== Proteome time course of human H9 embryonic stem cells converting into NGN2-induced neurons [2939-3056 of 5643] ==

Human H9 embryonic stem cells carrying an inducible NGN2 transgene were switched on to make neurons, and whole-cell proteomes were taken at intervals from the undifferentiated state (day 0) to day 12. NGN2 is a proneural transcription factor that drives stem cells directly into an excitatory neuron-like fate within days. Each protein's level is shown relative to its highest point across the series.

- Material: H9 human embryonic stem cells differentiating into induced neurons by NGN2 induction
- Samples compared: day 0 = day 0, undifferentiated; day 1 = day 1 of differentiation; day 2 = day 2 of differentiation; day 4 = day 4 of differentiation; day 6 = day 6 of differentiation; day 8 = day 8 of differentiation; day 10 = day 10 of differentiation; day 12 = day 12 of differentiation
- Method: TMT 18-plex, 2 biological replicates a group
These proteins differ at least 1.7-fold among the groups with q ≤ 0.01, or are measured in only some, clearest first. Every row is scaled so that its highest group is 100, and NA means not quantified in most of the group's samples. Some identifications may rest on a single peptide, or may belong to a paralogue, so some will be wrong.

Gene,Protein name,day 0,day 1,day 2,day 4,day 6,day 8,day 10,day 12
VANGL2,Vang-like protein 2,44,44,44,57,81,81,91,100
RBBP9,Serine hydrolase RBBP9,32,32,43,71,60,86,98,100
STXBP6,Syntaxin-binding protein 6,82,100,98,83,59,59,46,32
PIK3CA,"Phosphatidylinositol 4,5-bisphosphate 3-kinase catalytic subunit alpha isoform",44,46,52,58,69,87,96,100
CHD1,Chromodomain-helicase-DNA-binding protein 1,100,91,60,52,53,35,28,53
DUSP23,Dual specificity protein phosphatase 23,100,98,80,44,32,48,57,54
SP3,Transcription factor Sp3,33,70,69,86,100,51,42,74
ARHGAP11A,Rho GTPase-activating protein 11A,67,100,84,50,50,44,45,41
BARD1,BRCA1-associated RING domain protein 1,100,76,73,61,57,38,41,42
RNH1,Ribonuclease inhibitor,37,44,52,63,63,89,99,100
TIGAR,"Fructose-2,6-bisphosphatase TIGAR",42,45,54,82,72,91,100,100
CMSS1,Protein CMSS1,61,75,77,93,100,42,34,66
SYNRG,Synergin gamma,44,49,49,55,63,82,96,100
IL1RAP,Interleukin-1 receptor accessory protein,55,78,100,86,65,47,45,36
CADM4,Cell adhesion molecule 4,38,35,36,67,84,100,84,84
ZNF148,Zinc finger protein 148,39,48,63,89,100,94,96,97
ARL2BP,ADP-ribosylation factor-like protein 2-binding protein,22,42,67,97,81,100,76,80
SDHAF3,"Succinate dehydrogenase assembly factor 3, mitochondrial",83,86,100,97,72,50,48,38
ADI1,Acireductone dioxygenase,69,93,100,83,73,48,44,37
LRRFIP2,Leucine-rich repeat flightless-interacting protein 2,41,73,81,88,83,92,82,100
ANKRD54,Ankyrin repeat domain-containing protein 54,24,47,81,100,69,73,66,65
HGS,Hepatocyte growth factor-regulated tyrosine kinase substrate,40,41,51,61,69,84,93,100
SUMO1,Small ubiquitin-related modifier 1,100,43,41,40,34,41,35,31
ZNHIT2,Zinc finger HIT domain-containing protein 2,100,72,59,55,42,48,45,40
HSD11B1L,Hydroxysteroid 11-beta-dehydrogenase 1-like protein,31,43,100,71,65,79,84,90
SDHAF2,"Succinate dehydrogenase assembly factor 2, mitochondrial",28,44,72,97,100,58,60,60
CLASP1,CLIP-associating protein 1,46,44,45,49,63,73,90,100
ASNSD1,Asparagine synthetase domain-containing protein 1,79,100,92,53,50,48,53,39
FBLN1,Fibulin-1,100,52,36,52,61,78,92,82
BCR,Breakpoint cluster region protein,41,79,100,76,71,59,59,60
ATP6V0A2,V-type proton ATPase 116 kDa subunit a 2,100,83,83,66,62,47,47,42
ACADM,"Medium-chain specific acyl-CoA dehydrogenase, mitochondrial",46,44,57,72,79,94,100,94
CMTM8,CKLF-like MARVEL transmembrane domain-containing protein 8,57,99,100,55,44,28,24,17
PTPRU,Receptor-type tyrosine-protein phosphatase U,45,100,96,43,60,41,47,73
AHCYL1,S-adenosylhomocysteine hydrolase-like protein 1,88,90,100,65,51,51,49,43
ARMC6,Armadillo repeat-containing protein 6,100,59,43,40,39,44,44,40
SLC35E2B,Solute carrier family 35 member E2B,34,67,74,67,64,57,72,100
FAM117B,Protein FAM117B,100,52,39,37,48,57,68,68
METTL1,tRNA (guanine-N(7)-)-methyltransferase,100,83,65,61,52,43,38,41
DDX25,ATP-dependent RNA helicase DDX25,100,73,36,35,48,85,100,100
TAF1C,TATA box-binding protein-associated factor RNA polymerase I subunit C,100,81,65,62,54,43,45,47
GNAS,Guanine nucleotide-binding protein G(s) subunit alpha isoforms XLas,41,48,67,77,82,79,95,100
PTGR1,Prostaglandin reductase 1,35,58,63,68,85,79,77,100
LAMA5,Laminin subunit alpha-5,41,58,59,100,90,77,100,92
DAGLA,Diacylglycerol lipase-alpha,37,43,48,56,60,68,82,100
CCNA2,Cyclin-A2,92,100,63,42,57,47,46,44
CCNL1,Cyclin-L1,100,66,68,95,89,37,44,69
BSG,Basigin,100,73,52,42,42,40,46,49
CCDC137,Coiled-coil domain-containing protein 137,100,74,57,55,48,40,39,41
PAFAH2,"Platelet-activating factor acetylhydrolase 2, cytoplasmic",100,72,78,64,46,37,32,34
WDR59,GATOR2 complex protein WDR59,100,45,40,42,34,49,44,33
NHLRC2,NHL repeat-containing protein 2,37,57,65,80,85,100,99,99
MBD1,Methyl-CpG-binding domain protein 1,36,53,67,71,64,100,97,100
LRRC8B,Volume-regulated anion channel subunit LRRC8B,43,53,56,83,93,87,100,95
PCID2,PCI domain-containing protein 2,100,73,70,64,58,45,41,43
CEP164,Centrosomal protein of 164 kDa,56,58,61,92,100,37,25,98
RTCA,RNA 3'-terminal phosphate cyclase,45,49,49,58,58,89,100,96
CKS1B,Cyclin-dependent kinases regulatory subunit 1,100,53,56,34,16,69,81,28
PWWP2A,PWWP domain-containing protein 2A,100,67,47,42,41,53,50,53
MCM7,DNA replication licensing factor MCM7,100,82,72,58,53,52,50,42
UVRAG,UV radiation resistance-associated gene protein,36,54,63,72,83,80,88,100
ARL3,ADP-ribosylation factor-like protein 3,44,47,60,73,79,90,98,100
RAB3D,Ras-related protein Rab-3D,36,72,100,55,59,86,92,80
NUP107,Nuclear pore complex protein Nup107,100,60,54,52,56,45,40,41
RUSF1,RUS family member 1,39,50,65,68,70,81,88,100
PLSCR1,Phospholipid scramblase 1,100,93,72,54,45,42,37,34
UGCG,Ceramide glucosyltransferase,100,82,57,49,42,50,46,46
TMEM209,Transmembrane protein 209,100,59,52,42,40,37,33,35
TULP3,Tubby-related protein 3,100,34,41,41,47,42,47,46
DUS4L-BCAP29,"Isoform of O95620, DUS4L-BCAP29 readthrough",36,45,48,50,64,65,80,100
TOGARAM1,TOG array regulator of axonemal microtubules protein 1,43,100,64,48,42,37,37,36
NPM1,Nucleophosmin,100,75,57,52,44,43,40,37
PALLD,Palladin,43,91,100,84,70,69,58,52
URB2,Unhealthy ribosome biogenesis protein 2 homolog,100,63,53,56,50,34,37,41
HM13,Signal peptide peptidase,79,99,100,69,60,47,42,46
CHCHD2,Coiled-coil-helix-coiled-coil-helix domain-containing protein 2,53,41,33,45,54,76,100,90
MT-ND6,NADH-ubiquinone oxidoreductase chain 6,34,40,42,53,68,75,88,100
RSL1D1,Ribosomal L1 domain-containing protein 1,100,75,52,52,42,48,42,40
RBMS2,"RNA-binding motif, single-stranded-interacting protein 2",100,68,71,66,54,60,47,42
RMC1,Regulator of MON1-CCZ1 complex,36,44,58,66,69,78,86,100
TMEM134,Transmembrane protein 134,38,63,80,100,77,70,58,48
SIX4,Homeobox protein SIX4,100,58,34,49,67,68,84,78
THUMPD2,U6 snRNA (guanine-N(2))-methyltransferase THUMPD2,100,84,65,51,43,45,42,38
EFNB1,Ephrin-B1,37,41,60,97,83,86,100,91
SLC49A4,Solute carrier family 49 member 4,37,82,100,90,80,62,61,46
POU3F1,"POU domain, class 3, transcription factor 1",78,75,42,65,85,99,96,100
GTPBP2,GTP-binding protein 2,100,89,81,65,63,44,40,69
MCMBP,Mini-chromosome maintenance complex-binding protein,100,95,77,61,59,49,48,44
ABHD3,Phospholipase ABHD3,28,62,100,67,73,60,51,48
CLSTN1,Calsyntenin-1,100,57,53,37,39,40,44,45
FBXO10,F-box only protein 10,41,94,100,66,70,67,66,70
WDR13,WD repeat-containing protein 13,45,44,50,76,72,99,98,100
REPS2,RalBP1-associated Eps domain-containing protein 2,27,33,42,59,59,55,80,100
LSM14B,Protein LSM14 homolog B,100,66,58,47,53,42,45,51
DALRD3,DALR anticodon-binding domain-containing protein 3,100,63,49,48,48,50,43,43
ZNRF2,E3 ubiquitin-protein ligase ZNRF2,34,65,55,73,75,100,95,84
NUTF2,Nuclear transport factor 2,25,40,50,66,55,100,99,74
YTHDC1,YTH domain-containing protein 1,41,27,24,27,28,45,100,31
PPP1R3D,Protein phosphatase 1 regulatory subunit 3D,43,61,82,93,94,100,100,95
FMO4,Dimethylaniline monooxygenase [N-oxide-forming] 4,22,53,47,100,81,64,52,28
NUP205,Nuclear pore complex protein Nup205,100,64,56,44,48,40,37,37
TEDC1,Tubulin epsilon and delta complex protein 1,100,100,82,51,47,34,30,32
TDG,G/T mismatch-specific thymine DNA glycosylase,50,40,44,80,79,91,100,100
GREB1,Protein GREB1,37,42,56,79,96,100,86,90
NASP,Nuclear autoantigenic sperm protein,91,100,88,82,83,52,44,45
PCNA,Proliferating cell nuclear antigen,100,96,94,82,68,58,52,43
SARDH,"Sarcosine dehydrogenase, mitochondrial",39,56,80,100,89,80,73,64
NHP2,H/ACA ribonucleoprotein complex subunit 2,100,65,41,41,39,78,53,49
SLC39A11,Zinc transporter ZIP11,30,32,47,39,36,77,100,68
PPIF,"Peptidyl-prolyl cis-trans isomerase F, mitochondrial",89,100,94,77,60,50,34,50
MACIR,Macrophage immunometabolism regulator,100,52,31,26,36,30,32,30
TRMT12,tRNA wybutosine-synthesizing protein 2 homolog,94,100,75,64,65,50,41,58
CCDC149,Coiled-coil domain-containing protein 149,44,42,38,37,45,70,82,100
PSME1,Proteasome activator complex subunit 1,45,32,38,43,40,77,100,39
DOCK4,Dedicator of cytokinesis protein 4,100,58,56,51,48,42,45,53
RMDN2,Regulator of microtubule dynamics protein 2,42,59,59,65,63,85,95,100
ABT1,Activator of basal transcription 1,100,51,38,38,33,33,28,29
CBFB,Core-binding factor subunit beta,27,47,59,61,51,90,98,100